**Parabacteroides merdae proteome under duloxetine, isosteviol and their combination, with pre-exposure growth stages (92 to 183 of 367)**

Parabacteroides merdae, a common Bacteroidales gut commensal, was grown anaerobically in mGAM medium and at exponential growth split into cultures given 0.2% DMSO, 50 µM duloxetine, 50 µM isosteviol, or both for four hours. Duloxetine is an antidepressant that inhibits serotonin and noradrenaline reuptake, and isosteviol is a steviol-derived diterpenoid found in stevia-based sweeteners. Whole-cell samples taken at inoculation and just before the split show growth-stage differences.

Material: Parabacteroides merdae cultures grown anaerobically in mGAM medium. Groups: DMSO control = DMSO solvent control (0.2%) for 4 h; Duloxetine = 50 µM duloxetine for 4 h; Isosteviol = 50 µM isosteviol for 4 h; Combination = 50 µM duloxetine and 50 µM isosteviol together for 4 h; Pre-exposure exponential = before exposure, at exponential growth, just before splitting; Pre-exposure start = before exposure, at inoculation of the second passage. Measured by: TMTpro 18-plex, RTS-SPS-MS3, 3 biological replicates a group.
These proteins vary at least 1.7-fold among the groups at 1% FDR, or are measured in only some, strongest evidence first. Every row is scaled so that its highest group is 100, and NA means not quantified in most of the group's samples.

CRISPR-associated exonuclease Cas4 (cas4) [A7AL46]: DMSO control = 100, Duloxetine = 85, Isosteviol = 82, Combination = 69, Pre-exposure exponential = 54, Pre-exposure start = 39; Transmembrane protein (PARMER_00127) [A7A9S7]: DMSO control = 79, Duloxetine = 100, Isosteviol = 72, Combination = 96, Pre-exposure exponential = 54, Pre-exposure start = 36; Formiminotransferase-cyclodeaminase (PARMER_01512) [A7ADM9]: DMSO control = 92, Duloxetine = 87, Isosteviol = 100, Combination = 93, Pre-exposure exponential = 43, Pre-exposure start = 63; Sigma-70 region 2 (PARMER_00355) [A7AAF4]: DMSO control = 43, Duloxetine = 36, Isosteviol = 41, Combination = 38, Pre-exposure exponential = 100, Pre-exposure start = 71; Tetratricopeptide repeat protein (PARMER_00315) [A7AAB5]: DMSO control = 74, Duloxetine = 79, Isosteviol = 89, Combination = 100, Pre-exposure exponential = 48, Pre-exposure start = 26; Urocanate hydratase (hutU) [A7ADN2]: DMSO control = 87, Duloxetine = 79, Isosteviol = 100, Combination = 92, Pre-exposure exponential = 43, Pre-exposure start = 58; Uncharacterized protein (PARMER_02674) [A7AGX5]: DMSO control = 64, Duloxetine = 60, Isosteviol = 30, Combination = 43, Pre-exposure exponential = 100, Pre-exposure start = 67; DUF4466 domain-containing protein (PARMER_03218) [A7AIG2]: DMSO control = 100, Duloxetine = 64, Isosteviol = 78, Combination = 50, Pre-exposure exponential = 39, Pre-exposure start = 41; DUF3823 domain-containing protein (PARMER_02700) [A7AH01]: DMSO control = 71, Duloxetine = 100, Isosteviol = 34, Combination = 45, Pre-exposure exponential = 40, Pre-exposure start = 65; Uncharacterized protein (PARMER_02724) [A7AH25]: DMSO control = 100, Duloxetine = 96, Isosteviol = 95, Combination = 91, Pre-exposure exponential = 48, Pre-exposure start = 44; Divergent AAA domain protein (PARMER_00708) [A7ABF0]: DMSO control = 100, Duloxetine = 91, Isosteviol = 96, Combination = 89, Pre-exposure exponential = 85, Pre-exposure start = 44; Outer membrane protein beta-barrel domain-containing protein (PARMER_01837) [A7AEJ7]: DMSO control = 41, Duloxetine = 49, Isosteviol = 42, Combination = 49, Pre-exposure exponential = 85, Pre-exposure start = 100; Alpha-L-rhamnosidase N-terminal domain protein (PARMER_01006) [A7AC94]: DMSO control = 100, Duloxetine = 94, Isosteviol = 92, Combination = 84, Pre-exposure exponential = 52, Pre-exposure start = 43; DUF4923 domain-containing protein (PARMER_03924) [A7AKF2]: DMSO control = 44, Duloxetine = 84, Isosteviol = 50, Combination = 100, Pre-exposure exponential = 70, Pre-exposure start = 74; DUF3823 domain-containing protein (PARMER_00135) [A7A9T5]: DMSO control = 94, Duloxetine = 78, Isosteviol = 100, Combination = 82, Pre-exposure exponential = 46, Pre-exposure start = 46; SusD family protein (PARMER_01574) [A7ADT8]: DMSO control = 91, Duloxetine = 73, Isosteviol = 100, Combination = 79, Pre-exposure exponential = 45, Pre-exposure start = 53; TonB-linked outer membrane protein, SusC/RagA family (PARMER_00882) [A7ABX4]: DMSO control = 91, Duloxetine = 78, Isosteviol = 100, Combination = 83, Pre-exposure exponential = 50, Pre-exposure start = 46.
Major fimbrial subunit protein N-terminal domain-containing protein (PARMER_01603) [A7ADW7]: DMSO control = 47, Duloxetine = 47, Isosteviol = 57, Combination = 60, Pre-exposure exponential = 100, Pre-exposure start = 97; Uncharacterized protein (PARMER_01282) [A7AD15]: DMSO control = 96, Duloxetine = 98, Isosteviol = 91, Combination = 100, Pre-exposure exponential = 96, Pre-exposure start = 46; DUF3332 domain-containing protein (PARMER_04057) [A7AKT4]: DMSO control = 75, Duloxetine = 71, Isosteviol = 98, Combination = 89, Pre-exposure exponential = 100, Pre-exposure start = 44; DUF4852 domain-containing protein (PARMER_02484) [A7AGD9]: DMSO control = 100, Duloxetine = 91, Isosteviol = 95, Combination = 83, Pre-exposure exponential = 62, Pre-exposure start = 45; TonB-linked outer membrane protein, SusC/RagA family (PARMER_03653) [A7AJP0]: DMSO control = 98, Duloxetine = 76, Isosteviol = 100, Combination = 86, Pre-exposure exponential = 44, Pre-exposure start = 43; Glycosyl hydrolase family 2, sugar binding domain protein (PARMER_00080) [A7A9N0]: DMSO control = 89, Duloxetine = 82, Isosteviol = 100, Combination = 88, Pre-exposure exponential = 45, Pre-exposure start = 43; Alpha-L-arabinofuranosidase domain protein (PARMER_02914) [A7AHL2]: DMSO control = 100, Duloxetine = 92, Isosteviol = 95, Combination = 93, Pre-exposure exponential = 73, Pre-exposure start = 44; PHP domain protein (PARMER_03085) [A7AI32]: DMSO control = 100, Duloxetine = 92, Isosteviol = 83, Combination = 71, Pre-exposure exponential = 43, Pre-exposure start = 44; TonB-linked outer membrane protein, SusC/RagA family (PARMER_01573) [A7ADT7]: DMSO control = 90, Duloxetine = 77, Isosteviol = 100, Combination = 83, Pre-exposure exponential = 44, Pre-exposure start = 59; SusD family protein (PARMER_03654) [A7AJP1]: DMSO control = 94, Duloxetine = 75, Isosteviol = 100, Combination = 84, Pre-exposure exponential = 47, Pre-exposure start = 45; TonB-linked outer membrane protein, SusC/RagA family (PARMER_03221) [A7AIG5]: DMSO control = 100, Duloxetine = 64, Isosteviol = 82, Combination = 54, Pre-exposure exponential = 43, Pre-exposure start = 44; Retaining alpha-galactosidase (PARMER_00385) [A7AAI2]: DMSO control = 100, Duloxetine = 88, Isosteviol = 89, Combination = 70, Pre-exposure exponential = 52, Pre-exposure start = 47; SusD family protein (PARMER_03441) [A7AJ34]: DMSO control = 94, Duloxetine = 78, Isosteviol = 100, Combination = 84, Pre-exposure exponential = 80, Pre-exposure start = 39; Lipocalin-like domain-containing protein (PARMER_03877) [A7AKA8]: DMSO control = 100, Duloxetine = 97, Isosteviol = 97, Combination = 92, Pre-exposure exponential = 75, Pre-exposure start = 41; TonB-linked outer membrane protein, SusC/RagA family (PARMER_00594) [A7AB40]: DMSO control = 100, Duloxetine = 98, Isosteviol = 86, Combination = 85, Pre-exposure exponential = 47, Pre-exposure start = 58; Glycosyl hydrolase, family 43 (PARMER_00872) [A7ABW4]: DMSO control = 89, Duloxetine = 89, Isosteviol = 98, Combination = 100, Pre-exposure exponential = 48, Pre-exposure start = 51; Glutaminase (glsA) [A7AJN2]: DMSO control = 76, Duloxetine = 100, Isosteviol = 40, Combination = 53, Pre-exposure exponential = 61, Pre-exposure start = 73.
FAD dependent oxidoreductase (PARMER_02796) [A7AH95]: DMSO control = 95, Duloxetine = 99, Isosteviol = 99, Combination = 100, Pre-exposure exponential = 64, Pre-exposure start = 42; Ser/Thr phosphatase family protein (PARMER_03510) [A7AJA1]: DMSO control = 100, Duloxetine = 91, Isosteviol = 93, Combination = 93, Pre-exposure exponential = 69, Pre-exposure start = 41; TonB-linked outer membrane protein, SusC/RagA family (PARMER_00406) [A7AAK3]: DMSO control = 100, Duloxetine = 81, Isosteviol = 100, Combination = 90, Pre-exposure exponential = 45, Pre-exposure start = 51; TonB-linked outer membrane protein, SusC/RagA family (PARMER_03962) [A7AKJ1]: DMSO control = 98, Duloxetine = 79, Isosteviol = 100, Combination = 80, Pre-exposure exponential = 48, Pre-exposure start = 51; glutamate formimidoyltransferase (ftcD) [A7ADN1]: DMSO control = 90, Duloxetine = 89, Isosteviol = 100, Combination = 95, Pre-exposure exponential = 48, Pre-exposure start = 61; Heparinase II/III-like protein (PARMER_00037) [A7A9I8]: DMSO control = 100, Duloxetine = 94, Isosteviol = 97, Combination = 95, Pre-exposure exponential = 64, Pre-exposure start = 48; Glycosyl hydrolase-like 10 domain-containing protein (PARMER_00604) [A7AB50]: DMSO control = 94, Duloxetine = 100, Isosteviol = 70, Combination = 69, Pre-exposure exponential = 49, Pre-exposure start = 48; Periplasmic binding protein (PARMER_02584) [A7AGN6]: DMSO control = 94, Duloxetine = 99, Isosteviol = 96, Combination = 100, Pre-exposure exponential = 67, Pre-exposure start = 49; Nucleotide sugar dehydrogenase (PARMER_03932) [A7AKG1]: DMSO control = 74, Duloxetine = 93, Isosteviol = 40, Combination = 58, Pre-exposure exponential = 62, Pre-exposure start = 100; Glycosyl hydrolase family 95 N-terminal domain-containing protein (PARMER_00170) [A7A9X0]: DMSO control = 82, Duloxetine = 90, Isosteviol = 88, Combination = 100, Pre-exposure exponential = 68, Pre-exposure start = 47; Tat pathway signal sequence domain protein (PARMER_00189) [A7A9Y9]: DMSO control = 100, Duloxetine = 66, Isosteviol = 96, Combination = 65, Pre-exposure exponential = 44, Pre-exposure start = 52; DUF2264 domain-containing protein (PARMER_03689) [A7AJS2]: DMSO control = 100, Duloxetine = 89, Isosteviol = 89, Combination = 90, Pre-exposure exponential = 60, Pre-exposure start = 44; Cyclically-permuted mutarotase family protein (PARMER_00328) [A7AAC8]: DMSO control = 92, Duloxetine = 100, Isosteviol = 86, Combination = 97, Pre-exposure exponential = 61, Pre-exposure start = 49; AP endonuclease, family 2 (PARMER_01541) [A7ADQ8]: DMSO control = 94, Duloxetine = 85, Isosteviol = 100, Combination = 87, Pre-exposure exponential = 49, Pre-exposure start = 56; Efflux transporter, RND family, MFP subunit (PARMER_04012) [A7AKN9]: DMSO control = 49, Duloxetine = 52, Isosteviol = 91, Combination = 100, Pre-exposure exponential = 75, Pre-exposure start = 79; Peptidase, M23 family (PARMER_03575) [A7AJG3]: DMSO control = 69, Duloxetine = 59, Isosteviol = 47, Combination = 39, Pre-exposure exponential = 100, Pre-exposure start = 73; NADPH-dependent 7-cyano-7-deazaguanine reductase (queF) [A7ABK8]: DMSO control = 51, Duloxetine = 51, Isosteviol = 51, Combination = 50, Pre-exposure exponential = 91, Pre-exposure start = 100.
Endonuclease/exonuclease/phosphatase family protein (PARMER_01659) [A7AE22]: DMSO control = 79, Duloxetine = 97, Isosteviol = 83, Combination = 100, Pre-exposure exponential = 63, Pre-exposure start = 47; Carboxypeptidase-like regulatory domain-containing protein (PARMER_04385) [A7ALQ1]: DMSO control = 48, Duloxetine = 51, Isosteviol = 96, Combination = 100, Pre-exposure exponential = 62, Pre-exposure start = 59; Tat pathway signal sequence domain protein (PARMER_02368) [A7AG25]: DMSO control = 92, Duloxetine = 94, Isosteviol = 96, Combination = 100, Pre-exposure exponential = 47, Pre-exposure start = 51; Imidazolonepropionase (hutI) [A7ADN0]: DMSO control = 93, Duloxetine = 88, Isosteviol = 100, Combination = 94, Pre-exposure exponential = 49, Pre-exposure start = 62; Efflux transporter, outer membrane factor lipoprotein, NodT family (PARMER_02530) [A7AGI5]: DMSO control = 78, Duloxetine = 100, Isosteviol = 45, Combination = 70, Pre-exposure exponential = 41, Pre-exposure start = 52; PhoH family protein (PARMER_02358) [A7AG15]: DMSO control = 57, Duloxetine = 63, Isosteviol = 89, Combination = 100, Pre-exposure exponential = 49, Pre-exposure start = 71; Glycosyl hydrolase family 98 putative carbohydrate-binding module domain-containing protein (PARMER_01982) [A7AEZ2]: DMSO control = 100, Duloxetine = 95, Isosteviol = 99, Combination = 96, Pre-exposure exponential = 63, Pre-exposure start = 50; SusD family protein (PARMER_02799) [A7AH98]: DMSO control = 100, Duloxetine = 59, Isosteviol = 97, Combination = 56, Pre-exposure exponential = 49, Pre-exposure start = 35; Glycosyl hydrolase-like 10 domain-containing protein (PARMER_00081) [A7A9N1]: DMSO control = 91, Duloxetine = 90, Isosteviol = 94, Combination = 100, Pre-exposure exponential = 77, Pre-exposure start = 49; RND transporter, HAE1 family (PARMER_01016) [A7ACA3]: DMSO control = 49, Duloxetine = 61, Isosteviol = 56, Combination = 68, Pre-exposure exponential = 96, Pre-exposure start = 100; SusD family protein (PARMER_01637) [A7AE00]: DMSO control = 100, Duloxetine = 87, Isosteviol = 94, Combination = 89, Pre-exposure exponential = 92, Pre-exposure start = 46; TonB-linked outer membrane protein, SusC/RagA family (PARMER_00399) [A7AAJ6]: DMSO control = 84, Duloxetine = 76, Isosteviol = 100, Combination = 88, Pre-exposure exponential = 48, Pre-exposure start = 48; Porin subfamily (PARMER_02911) [A7AHK9]: DMSO control = 80, Duloxetine = 100, Isosteviol = 42, Combination = 54, Pre-exposure exponential = 43, Pre-exposure start = 46; Ser/Thr phosphatase family protein (PARMER_00404) [A7AAK1]: DMSO control = 100, Duloxetine = 92, Isosteviol = 100, Combination = 97, Pre-exposure exponential = 52, Pre-exposure start = 43; Glycosyl hydrolase family 20, catalytic domain protein (PARMER_00271) [A7AA71]: DMSO control = 100, Duloxetine = 91, Isosteviol = 96, Combination = 95, Pre-exposure exponential = 64, Pre-exposure start = 48; MG2 domain protein (PARMER_01108) [A7ACJ2]: DMSO control = 100, Duloxetine = 90, Isosteviol = 97, Combination = 88, Pre-exposure exponential = 53, Pre-exposure start = 38; Addiction module antidote protein HigA (higA) [A7AI04]: DMSO control = 48, Duloxetine = 64, Isosteviol = 62, Combination = 100, Pre-exposure exponential = 34, Pre-exposure start = 30.
Glycosyl hydrolase, family 43 (PARMER_02727) [A7AH28]: DMSO control = 100, Duloxetine = 99, Isosteviol = 96, Combination = 90, Pre-exposure exponential = 63, Pre-exposure start = 50; DNA-binding protein (PARMER_01889) [A7AEP9]: DMSO control = 93, Duloxetine = 93, Isosteviol = 87, Combination = 100, Pre-exposure exponential = 50, Pre-exposure start = 51; DUF4221 domain-containing protein (PARMER_03196) [A7AIE1]: DMSO control = 100, Duloxetine = 87, Isosteviol = 90, Combination = 73, Pre-exposure exponential = 61, Pre-exposure start = 37; SusD family protein (PARMER_02720) [A7AH21]: DMSO control = 90, Duloxetine = 71, Isosteviol = 100, Combination = 79, Pre-exposure exponential = 50, Pre-exposure start = 54; 50S ribosomal subunit assembly factor BipA (typA) [A7AB37]: DMSO control = 49, Duloxetine = 50, Isosteviol = 52, Combination = 51, Pre-exposure exponential = 78, Pre-exposure start = 100; SusD family protein (PARMER_00870) [A7ABW2]: DMSO control = 87, Duloxetine = 77, Isosteviol = 100, Combination = 94, Pre-exposure exponential = 49, Pre-exposure start = 57; IgA Peptidase M64 (PARMER_00886) [A7ABX8]: DMSO control = 100, Duloxetine = 91, Isosteviol = 99, Combination = 99, Pre-exposure exponential = 65, Pre-exposure start = 47; Uncharacterized protein (PARMER_03009) [A7AHV5]: DMSO control = 100, Duloxetine = 97, Isosteviol = 95, Combination = 99, Pre-exposure exponential = 60, Pre-exposure start = 48; Oxidoreductase, NAD-binding domain protein (PARMER_02730) [A7AH32]: DMSO control = 95, Duloxetine = 98, Isosteviol = 100, Combination = 96, Pre-exposure exponential = 75, Pre-exposure start = 51; TonB-linked outer membrane protein, SusC/RagA family (PARMER_01636) [A7ADZ9]: DMSO control = 100, Duloxetine = 86, Isosteviol = 94, Combination = 89, Pre-exposure exponential = 88, Pre-exposure start = 49; Putative beta-lactamase-inhibitor-like PepSY-like domain-containing protein (PARMER_00905) [A7ABZ7]: DMSO control = 80, Duloxetine = 100, Isosteviol = 53, Combination = 65, Pre-exposure exponential = 45, Pre-exposure start = 51; PUR-alpha/beta/gamma DNA/RNA-binding protein (PARMER_03889) [A7AKB8]: DMSO control = 94, Duloxetine = 81, Isosteviol = 100, Combination = 82, Pre-exposure exponential = 51, Pre-exposure start = 53; 3-keto-disaccharide hydrolase domain-containing protein (PARMER_03585) [A7AJH3]: DMSO control = 94, Duloxetine = 100, Isosteviol = 97, Combination = 94, Pre-exposure exponential = 76, Pre-exposure start = 51; histidine kinase (PARMER_01472) [A7ADJ3]: DMSO control = 91, Duloxetine = 87, Isosteviol = 100, Combination = 95, Pre-exposure exponential = 73, Pre-exposure start = 51; TrkA C-terminal domain protein (PARMER_00534) [A7AAY1]: DMSO control = 50, Duloxetine = 56, Isosteviol = 90, Combination = 100, Pre-exposure exponential = 55, Pre-exposure start = 56; Tetratricopeptide repeat protein (PARMER_01483) [A7ADK3]: DMSO control = 98, Duloxetine = 82, Isosteviol = 100, Combination = 90, Pre-exposure exponential = 61, Pre-exposure start = 50; Cold-shock DNA-binding domain protein (PARMER_03572) [A7AJG0]: DMSO control = 60, Duloxetine = 60, Isosteviol = 54, Combination = 50, Pre-exposure exponential = 100, Pre-exposure start = 100.
Uncharacterized protein (PARMER_03818) [A7AK52]: DMSO control = 43, Duloxetine = 55, Isosteviol = 36, Combination = 44, Pre-exposure exponential = 100, Pre-exposure start = 63; Transporter, major facilitator family protein (PARMER_00639) [A7AB84]: DMSO control = 90, Duloxetine = 91, Isosteviol = 100, Combination = 94, Pre-exposure exponential = 76, Pre-exposure start = 50; SusD family protein (PARMER_00398) [A7AAJ5]: DMSO control = 88, Duloxetine = 79, Isosteviol = 100, Combination = 90, Pre-exposure exponential = 48, Pre-exposure start = 47; SusD family protein (PARMER_03384) [A7AIX7]: DMSO control = 93, Duloxetine = 49, Isosteviol = 100, Combination = 57, Pre-exposure exponential = 65, Pre-exposure start = 77; Transcription antitermination factor NusB (nusB) [A7AKB9]: DMSO control = 53, Duloxetine = 55, Isosteviol = 53, Combination = 53, Pre-exposure exponential = 87, Pre-exposure start = 100; Acetyl xylan esterase (AXE1) (PARMER_04207) [A7AL82]: DMSO control = 100, Duloxetine = 94, Isosteviol = 96, Combination = 92, Pre-exposure exponential = 63, Pre-exposure start = 49; Putative endopeptidase LytE (PARMER_03155) [A7AIA0]: DMSO control = 71, Duloxetine = 66, Isosteviol = 55, Combination = 39, Pre-exposure exponential = 99, Pre-exposure start = 100.